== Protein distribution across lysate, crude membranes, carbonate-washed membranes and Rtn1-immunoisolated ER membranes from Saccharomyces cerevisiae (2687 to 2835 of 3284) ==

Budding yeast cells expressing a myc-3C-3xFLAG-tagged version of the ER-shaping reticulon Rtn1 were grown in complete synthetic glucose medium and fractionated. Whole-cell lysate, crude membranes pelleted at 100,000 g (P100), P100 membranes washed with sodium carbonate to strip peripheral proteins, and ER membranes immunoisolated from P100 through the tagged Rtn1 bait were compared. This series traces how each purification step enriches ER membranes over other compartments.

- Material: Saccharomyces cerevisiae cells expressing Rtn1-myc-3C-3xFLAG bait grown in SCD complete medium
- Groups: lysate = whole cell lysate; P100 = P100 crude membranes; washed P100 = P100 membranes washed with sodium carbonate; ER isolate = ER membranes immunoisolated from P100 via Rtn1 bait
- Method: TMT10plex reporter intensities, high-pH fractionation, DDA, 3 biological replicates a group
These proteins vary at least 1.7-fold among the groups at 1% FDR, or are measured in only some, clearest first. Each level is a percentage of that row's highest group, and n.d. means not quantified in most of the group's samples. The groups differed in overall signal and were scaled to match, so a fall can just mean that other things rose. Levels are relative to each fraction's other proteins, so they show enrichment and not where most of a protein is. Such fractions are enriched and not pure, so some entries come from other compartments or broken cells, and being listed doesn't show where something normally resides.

- TEL2-interacting protein 1 (TTI1) [P36097]: lysate = 44, P100 = 65, washed P100 = 100, ER isolate = 98
- SIT4-associating protein SAP190 (SAP190) [P36123]: lysate = 100, P100 = 47, washed P100 = 65, ER isolate = 69
- Protein farnesyltransferase subunit beta (RAM1) [P22007]: lysate = 100, P100 = 32, washed P100 = 41, ER isolate = 49
- Iron-sulfur cluster biogenesis chaperone, mitochondrial (SSQ1) [Q05931]: lysate = 100, P100 = 66, washed P100 = 56, ER isolate = 33
- DNA repair protein RAD7 (RAD7) [P06779]: lysate = 100, P100 = 45, washed P100 = 56, ER isolate = 34
- Vacuolar protein sorting-associated protein 75 (VPS75) [P53853]: lysate = 100, P100 = 22, washed P100 = 19, ER isolate = 26
- Replication factor A protein 2 (RFA2) [P26754]: lysate = 100, P100 = 39, washed P100 = 26, ER isolate = 22
- Small ribosomal subunit protein eS17A (RPS17A) [P02407]: lysate = 53, P100 = 92, washed P100 = 100, ER isolate = 34
- Thiamine pyrophosphokinase (THI80) [P35202]: lysate = 100, P100 = 31, washed P100 = 35, ER isolate = 30
- Protein RFS1 (RFS1) [P38234]: lysate = 70, P100 = 100, washed P100 = 70, ER isolate = 46
- tRNA (34-2'-O)-methyltransferase regulator RTT10 (RTT10) [Q08924]: lysate = 100, P100 = 46, washed P100 = 61, ER isolate = 43
- NET1-associated nuclear protein 1 (NAN1) [Q02931]: lysate = 61, P100 = 100, washed P100 = 41, ER isolate = 72
- Arginine biosynthesis bifunctional protein ArgJ, mitochondrial (ARG7) [Q04728]: lysate = 100, P100 = 34, washed P100 = 50, ER isolate = 43
- Kinetochore protein NUF2 (NUF2) [P33895]: lysate = 98, P100 = 100, washed P100 = 64, ER isolate = 38
- Thioredoxin-1 (TRX1) [P22217]: lysate = 93, P100 = 60, washed P100 = 100, ER isolate = 46
- Spindle pole body component 110 (SPC110) [P32380]: lysate = 81, P100 = 100, washed P100 = 47, ER isolate = 99
- Small ribosomal subunit protein uS9m (MRPS9) [P38120]: lysate = 72, P100 = 100, washed P100 = 51, ER isolate = 42
- Transaminated amino acid decarboxylase (ARO10) [Q06408]: lysate = 100, P100 = 38, washed P100 = 75, ER isolate = 42
- Phosphoribomutase (PRM15) [Q03262]: lysate = 100, P100 = 43, washed P100 = 83, ER isolate = 53
- Serine--tRNA ligase, mitochondrial (DIA4) [P38705]: lysate = 100, P100 = 45, washed P100 = 32, ER isolate = 40
- Acetyl-CoA hydrolase (ACH1) [P32316]: lysate = 52, P100 = 100, washed P100 = 59, ER isolate = 28
- 26S proteasome regulatory subunit 6A (RPT5) [P33297]: lysate = 100, P100 = 48, washed P100 = 60, ER isolate = 46
- GTP-binding protein RHO4 (RHO4) [Q00246]: lysate = 47, P100 = 63, washed P100 = 77, ER isolate = 100
- Mitotic spindle checkpoint component MAD2 (MAD2) [P40958]: lysate = 51, P100 = 38, washed P100 = 79, ER isolate = 100
- Protein SKG3 (SKG3) [Q06315]: lysate = 60, P100 = 100, washed P100 = 49, ER isolate = 50
- Mitochondrial metal transporter 1 (MMT1) [Q03218]: lysate = 43, P100 = 53, washed P100 = 100, ER isolate = 66
- DNA repair protein RAD4 (RAD4) [P14736]: lysate = 100, P100 = 49, washed P100 = 33, ER isolate = 91
- Beige protein homolog 1 (BPH1) [P25356]: lysate = 39, P100 = 76, washed P100 = 100, ER isolate = 45
- Phosphatidylinositol transfer protein SFH5 (SFH5) [P47008]: lysate = 57, P100 = 100, washed P100 = 51, ER isolate = 45
- Mediator of RNA polymerase II transcription subunit 1 (MED1) [Q12321]: lysate = 78, P100 = 100, washed P100 = 81, ER isolate = 47
- Rho-GTPase-activating protein LRG1 (LRG1) [P35688]: lysate = 49, P100 = 100, washed P100 = 99, ER isolate = 69
- THO complex subunit HPR1 (HPR1) [P17629]: lysate = 86, P100 = 80, washed P100 = 100, ER isolate = 51
- DNA replication fork-blocking protein FOB1 (FOB1) [O13329]: lysate = 45, P100 = 59, washed P100 = 74, ER isolate = 100
- DNA repair protein RAD51 (RAD51) [P25454]: lysate = 100, P100 = 29, washed P100 = 41, ER isolate = 41
- Assembly-complementing factor 4 (ACF4) [P47129]: lysate = 83, P100 = 100, washed P100 = 39, ER isolate = 68
- Guanine nucleotide-binding protein subunit beta 1 (GPB1) [Q08886]: lysate = 59, P100 = 100, washed P100 = 60, ER isolate = 35
- GLC7-interacting protein 4 (GIP4) [P39732]: lysate = 50, P100 = 100, washed P100 = 53, ER isolate = 86
- Pre-mRNA-splicing factor BRR1 (BRR1) [Q99177]: lysate = 100, P100 = 93, washed P100 = 46, ER isolate = 36
- Peroxisome proliferation transcriptional regulator (PIP2) [P52960]: lysate = 77, P100 = 100, washed P100 = 47, ER isolate = 80
- Cytokinesis protein 3 (CYK3) [Q07533]: lysate = 49, P100 = 87, washed P100 = 49, ER isolate = 100
- Uncharacterized plasma membrane protein YNL194C (YNL194C) [P40169]: lysate = 33, P100 = 54, washed P100 = 100, ER isolate = 94
- Uncharacterized ABC transporter ATP-binding protein YDR061W (YDR061W) [Q12298]: lysate = 43, P100 = 51, washed P100 = 100, ER isolate = 68
- Mediator of RNA polymerase II transcription subunit 3 (PGD1) [P40356]: lysate = 92, P100 = 100, washed P100 = 45, ER isolate = 31
- MAP kinase kinase kinase SSK2 (SSK2) [P53599]: lysate = 50, P100 = 69, washed P100 = 100, ER isolate = 67
- Styryl dye vacuolar localization protein 3 (SVL3) [Q03088]: lysate = 67, P100 = 100, washed P100 = 49, ER isolate = 78
- Mitochondrial protein import protein MAS5 (YDJ1) [P25491]: lysate = 77, P100 = 100, washed P100 = 57, ER isolate = 52
- Importin subunit beta-4 (KAP123) [P40069]: lysate = 100, P100 = 38, washed P100 = 59, ER isolate = 61
- DASH complex subunit DUO1 (DUO1) [P53168]: lysate = 76, P100 = 100, washed P100 = 45, ER isolate = 45
- Small ribosomal subunit protein eS25B (RPS25B) [P0C0T4]: lysate = 43, P100 = 77, washed P100 = 100, ER isolate = 47
- ADP-ribosylation factor GTPase-activating protein effector protein 1 (AGE1) [Q04412]: lysate = 39, P100 = 100, washed P100 = 51, ER isolate = 36
- Prephenate dehydrogenase [NADP(+)] (TYR1) [P20049]: lysate = 97, P100 = 47, washed P100 = 94, ER isolate = 100
- ATP-dependent RNA helicase DBP9 (DBP9) [Q06218]: lysate = 55, P100 = 100, washed P100 = 52, ER isolate = 96
- Uncharacterized protein YDL144C (YDL144C) [Q07589]: lysate = 100, P100 = 57, washed P100 = 43, ER isolate = 75
- Uncharacterized protein YGL117W (YGL117W) [P53133]: lysate = 46, P100 = 58, washed P100 = 100, ER isolate = 79
- Fructose-2,6-bisphosphatase (FBP26) [P32604]: lysate = 100, P100 = 47, washed P100 = 57, ER isolate = 73
- mRNA 3'-end-processing protein YTH1 (YTH1) [Q06102]: lysate = 83, P100 = 100, washed P100 = 69, ER isolate = 31
- Pre-mRNA-splicing factor PRP9 (PRP9) [P19736]: lysate = 79, P100 = 100, washed P100 = 88, ER isolate = 39
- Protein STE12 (STE12) [P13574]: lysate = 100, P100 = 73, washed P100 = 61, ER isolate = 40
- Probable 2-methylcitrate dehydratase (PDH1) [Q12428]: lysate = 60, P100 = 100, washed P100 = 47, ER isolate = 39
- Putative glutamine amidotransferase YLR126C (YLR126C) [Q12288]: lysate = 100, P100 = 33, washed P100 = 47, ER isolate = 36
- Transposon Ty1-MR1 Gag-Pol polyprotein (TY1B-MR1) [Q04214]: lysate = 31, P100 = 100, washed P100 = 35, ER isolate = 59
- DNA replication licensing factor MCM7 (MCM7) [P38132]: lysate = 100, P100 = 52, washed P100 = 54, ER isolate = 45
- Reduced viability upon starvation protein 167 (RVS167) [P39743]: lysate = 49, P100 = 68, washed P100 = 43, ER isolate = 100
- Hsp90 co-chaperone AHA1 (AHA1) [Q12449]: lysate = 46, P100 = 57, washed P100 = 100, ER isolate = 82
- N-terminal acetyltransferase B complex subunit MDM20 (MDM20) [Q12387]: lysate = 56, P100 = 100, washed P100 = 51, ER isolate = 37
- SAGA complex/transcription factor TFIID complex subunit TAF9 (TAF9) [Q05027]: lysate = 100, P100 = 91, washed P100 = 85, ER isolate = 41
- ADP-ribosylation factor 3 (ARF3) [P40994]: lysate = 39, P100 = 72, washed P100 = 69, ER isolate = 100
- Phosphatidylinositol 4,5-bisphosphate-binding protein SLM2 (SLM2) [P53955]: lysate = 44, P100 = 83, washed P100 = 63, ER isolate = 100
- 25S rRNA (adenine(2142)-N(1))-methyltransferase (BMT2) [P38278]: lysate = 41, P100 = 63, washed P100 = 100, ER isolate = 35
- Nicotinamide/nicotinic acid mononucleotide adenylyltransferase 2 (NMA2) [P53204]: lysate = 82, P100 = 67, washed P100 = 40, ER isolate = 100
- Transcriptional activator protein UGA3 (UGA3) [P26370]: lysate = 43, P100 = 64, washed P100 = 100, ER isolate = 96
- DNA-directed RNA polymerase III subunit RPC6 (RPC34) [P32910]: lysate = 100, P100 = 73, washed P100 = 51, ER isolate = 52
- Serine/threonine-protein kinase VPS15 (VPS15) [P22219]: lysate = 53, P100 = 100, washed P100 = 84, ER isolate = 50
- Serine/threonine-protein kinase CBK1 (CBK1) [P53894]: lysate = 50, P100 = 91, washed P100 = 100, ER isolate = 95
- KH domain-containing protein YLL032C (YLL032C) [Q07834]: lysate = 67, P100 = 100, washed P100 = 80, ER isolate = 46
- Non-structural maintenance of chromosomes element 1 (NSE1) [Q07913]: lysate = 57, P100 = 100, washed P100 = 56, ER isolate = 44
- H/ACA ribonucleoprotein complex non-core subunit NAF1 (NAF1) [P53919]: lysate = 83, P100 = 66, washed P100 = 45, ER isolate = 100
- Acetyl-CoA carboxylase, mitochondrial (HFA1) [P32874]: lysate = 57, P100 = 84, washed P100 = 100, ER isolate = 35
- Vacuolar protein sorting-associated protein 3 (VPS3) [P23643]: lysate = 43, P100 = 68, washed P100 = 62, ER isolate = 100
- Mediator of RNA polymerase II transcription subunit 10 (NUT2) [Q06213]: lysate = 100, P100 = 62, washed P100 = 73, ER isolate = 34
- 1-phosphatidylinositol 3-phosphate 5-kinase FAB1 (FAB1) [P34756]: lysate = 52, P100 = 84, washed P100 = 100, ER isolate = 94
- Nitrogen permease regulator 2 (NPR2) [P39923]: lysate = 43, P100 = 63, washed P100 = 45, ER isolate = 100
- Glutamate synthase [NADH] (GLT1) [Q12680]: lysate = 100, P100 = 73, washed P100 = 50, ER isolate = 58
- GTP-binding protein GTR2 (GTR2) [P53290]: lysate = 100, P100 = 50, washed P100 = 57, ER isolate = 41
- Protein ECM25 (ECM25) [P32525]: lysate = 47, P100 = 66, washed P100 = 50, ER isolate = 100
- Putative alanyl-tRNA editing protein alaX (YNL040W) [P53960]: lysate = 65, P100 = 100, washed P100 = 21, ER isolate = 35
- Pre-mRNA-processing factor 19 (PRP19) [P32523]: lysate = 86, P100 = 100, washed P100 = 41, ER isolate = 43
- Increased copper sensitivity protein 2 (ICS2) [P38284]: lysate = 68, P100 = 90, washed P100 = 33, ER isolate = 100
- Uncharacterized protein YPR084W (YPR084W) [Q06821]: lysate = 41, P100 = 54, washed P100 = 74, ER isolate = 100
- Cystathionine gamma-synthase (STR2) [P47164]: lysate = 100, P100 = 47, washed P100 = 61, ER isolate = 48
- Eisosome protein SEG1 (SEG1) [Q04279]: lysate = 38, P100 = 74, washed P100 = 48, ER isolate = 100
- RuvB-like protein 1 (RVB1) [Q03940]: lysate = 100, P100 = 74, washed P100 = 54, ER isolate = 53
- Regulatory protein SIR4 (SIR4) [P11978]: lysate = 50, P100 = 84, washed P100 = 69, ER isolate = 100
- Inositol hexakisphosphate kinase 1 (KCS1) [Q12494]: lysate = 100, P100 = 50, washed P100 = 42, ER isolate = 51
- Nonsense-mediated mRNA decay protein 2 (NMD2) [P38798]: lysate = 52, P100 = 100, washed P100 = 80, ER isolate = 96
- SNF1-activating kinase 1 (SAK1) [P38990]: lysate = 50, P100 = 68, washed P100 = 64, ER isolate = 100
- Protein SGT1 (SGT1) [Q08446]: lysate = 78, P100 = 100, washed P100 = 68, ER isolate = 46
- Pre-rRNA-processing protein IPI1 (IPI1) [P38803]: lysate = 48, P100 = 100, washed P100 = 100, ER isolate = 58
- Cytosolic neutral trehalase (NTH1) [P32356]: lysate = 100, P100 = 99, washed P100 = 78, ER isolate = 42
- U3 small nucleolar ribonucleoprotein protein IMP4 (IMP4) [P53941]: lysate = 52, P100 = 100, washed P100 = 46, ER isolate = 72
- rRNA biogenesis protein RRP5 (RRP5) [Q05022]: lysate = 73, P100 = 94, washed P100 = 40, ER isolate = 100
- Glycerol-3-phosphate dehydrogenase, mitochondrial (GUT2) [P32191]: lysate = 48, P100 = 64, washed P100 = 73, ER isolate = 100
- Nucleolar protein 4 (NOP4) [P37838]: lysate = 42, P100 = 63, washed P100 = 77, ER isolate = 100
- Apoptosis-inducing factor 1 (AIF1) [P52923]: lysate = 59, P100 = 100, washed P100 = 40, ER isolate = 41
- Pre-mRNA-splicing factor SNT309 (SNT309) [Q06091]: lysate = 100, P100 = 94, washed P100 = 46, ER isolate = 28
- E3 ubiquitin-protein ligase RSP5 (RSP5) [P39940]: lysate = 48, P100 = 95, washed P100 = 69, ER isolate = 100
- Exocyst complex component SEC15 (SEC15) [P22224]: lysate = 51, P100 = 84, washed P100 = 91, ER isolate = 100
- Histone deacetylase HOS3 (HOS3) [Q02959]: lysate = 49, P100 = 100, washed P100 = 47, ER isolate = 52
- COMPASS component SWD3 (SWD3) [P38123]: lysate = 100, P100 = 95, washed P100 = 60, ER isolate = 40
- Protein TEX1 (TEX1) [P53851]: lysate = 100, P100 = 50, washed P100 = 56, ER isolate = 30
- Zinc finger protein FZF1 (FZF1) [P32805]: lysate = 47, P100 = 91, washed P100 = 100, ER isolate = n.d.
- Transcriptional regulatory protein SIN3 (SIN3) [P22579]: lysate = 89, P100 = 79, washed P100 = 100, ER isolate = 52
- ATP synthase assembly factor FMC1, mitochondrial (FMC1) [P40491]: lysate = 100, P100 = 74, washed P100 = 41, ER isolate = 36
- Protein phosphatase 2C homolog 4 (PTC4) [P38089]: lysate = 74, P100 = 100, washed P100 = 88, ER isolate = 43
- Serine/threonine-protein kinase PSK2 (PSK2) [Q08217]: lysate = 66, P100 = 49, washed P100 = 100, ER isolate = 82
- Protein NUD1 (NUD1) [P32336]: lysate = 72, P100 = 97, washed P100 = 45, ER isolate = 100
- Uncharacterized protein YBR225W (YBR225W) [P38321]: lysate = 47, P100 = 64, washed P100 = 65, ER isolate = 100
- Protein CAF40 (CAF40) [P53829]: lysate = 47, P100 = 100, washed P100 = 93, ER isolate = 78
- Kinesin-related protein SMY1 (SMY1) [P32364]: lysate = 62, P100 = 100, washed P100 = 46, ER isolate = 60
- DNA-directed RNA polymerase II subunit RPB2 (RPB2) [P08518]: lysate = 100, P100 = 54, washed P100 = 76, ER isolate = 52
- Glucan endo-1,3-beta-D-glucosidase 1 (DSE4) [P53753]: lysate = 100, P100 = 34, washed P100 = 55, ER isolate = 67
- DNA-directed RNA polymerase III subunit RPC1 (RPO31) [P04051]: lysate = 100, P100 = 75, washed P100 = 79, ER isolate = 51
- Protein PET117, mitochondrial (PET117) [Q02771]: lysate = 35, P100 = 81, washed P100 = 86, ER isolate = 100
- Methionyl-tRNA formyltransferase, mitochondrial (FMT1) [P32785]: lysate = 96, P100 = 100, washed P100 = 40, ER isolate = 61
- UBA domain-containing protein RUP1 (RUP1) [Q12242]: lysate = 100, P100 = 29, washed P100 = 28, ER isolate = 27
- Ubiquitin-conjugating enzyme E2-34 kDa (CDC34) [P14682]: lysate = 100, P100 = 47, washed P100 = 55, ER isolate = 48
- TATA-box-binding protein (SPT15) [P13393]: lysate = 100, P100 = 97, washed P100 = 70, ER isolate = 46
- SMY2 homolog 2 (SYH1) [Q02875]: lysate = 78, P100 = 100, washed P100 = 46, ER isolate = 67
- General transcription and DNA repair factor IIH subunit TFB2 (TFB2) [Q02939]: lysate = 89, P100 = 100, washed P100 = 59, ER isolate = 51
- Small ribosomal subunit protein bS21m (MRP21) [P38175]: lysate = 73, P100 = 100, washed P100 = 29, ER isolate = 26
- Thioredoxin-3, mitochondrial (TRX3) [P25372]: lysate = 85, P100 = 66, washed P100 = 100, ER isolate = 40
- Origin recognition complex subunit 1 (ORC1) [P54784]: lysate = 50, P100 = 53, washed P100 = 63, ER isolate = 100
- Casein kinase II subunit alpha' (CKA2) [P19454]: lysate = 52, P100 = 62, washed P100 = 50, ER isolate = 100
- Bromodomain-containing factor 2 (BDF2) [Q07442]: lysate = 46, P100 = 64, washed P100 = 51, ER isolate = 100
- ABC1 family protein YPL109C, mitochondrial (YPL109C) [Q02981]: lysate = 45, P100 = 50, washed P100 = 97, ER isolate = 100
- Protein PSP1 (PSP1) [P50896]: lysate = 100, P100 = 80, washed P100 = 75, ER isolate = 47
- Serine/threonine-protein kinase DBF20 (DBF20) [P32328]: lysate = 45, P100 = 73, washed P100 = 100, ER isolate = 68
- Autophagy-related protein 2 (ATG2) [P53855]: lysate = 48, P100 = 70, washed P100 = 70, ER isolate = 100
- BolA-like protein 1 (BOL1) [Q3E793]: lysate = 83, P100 = 100, washed P100 = 42, ER isolate = 44
- Transcriptional activator/repressor GIS1 (GIS1) [Q03833]: lysate = 100, P100 = 79, washed P100 = 76, ER isolate = 47
- CRAL-TRIO domain-containing protein YKL091C (YKL091C) [P33324]: lysate = 88, P100 = 100, washed P100 = 29, ER isolate = 35
- RNA polymerase-associated protein CTR9 (CTR9) [P89105]: lysate = 100, P100 = 62, washed P100 = 48, ER isolate = 51
- Large ribosomal subunit protein mL58 (MRPL20) [P22354]: lysate = 54, P100 = 100, washed P100 = 76, ER isolate = 37
- Pre-mRNA-splicing factor RSE1 (RSE1) [Q04693]: lysate = 79, P100 = 100, washed P100 = 51, ER isolate = 55
- Alpha-soluble NSF attachment protein (SEC17) [P32602]: lysate = 38, P100 = 82, washed P100 = 100, ER isolate = 62
- Phenylalanine--tRNA ligase, mitochondrial (MSF1) [P08425]: lysate = 49, P100 = 68, washed P100 = 100, ER isolate = 85
- AP-1 accessory protein LAA1 (LAA1) [P39526]: lysate = 47, P100 = 73, washed P100 = 100, ER isolate = 74
- Vacuolar membrane protein PEP3 (PEP3) [P27801]: lysate = 52, P100 = 100, washed P100 = 93, ER isolate = 82
- Altered inheritance of mitochondria protein 9, mitochondrial (AIM9) [P40053]: lysate = 49, P100 = 54, washed P100 = 100, ER isolate = 80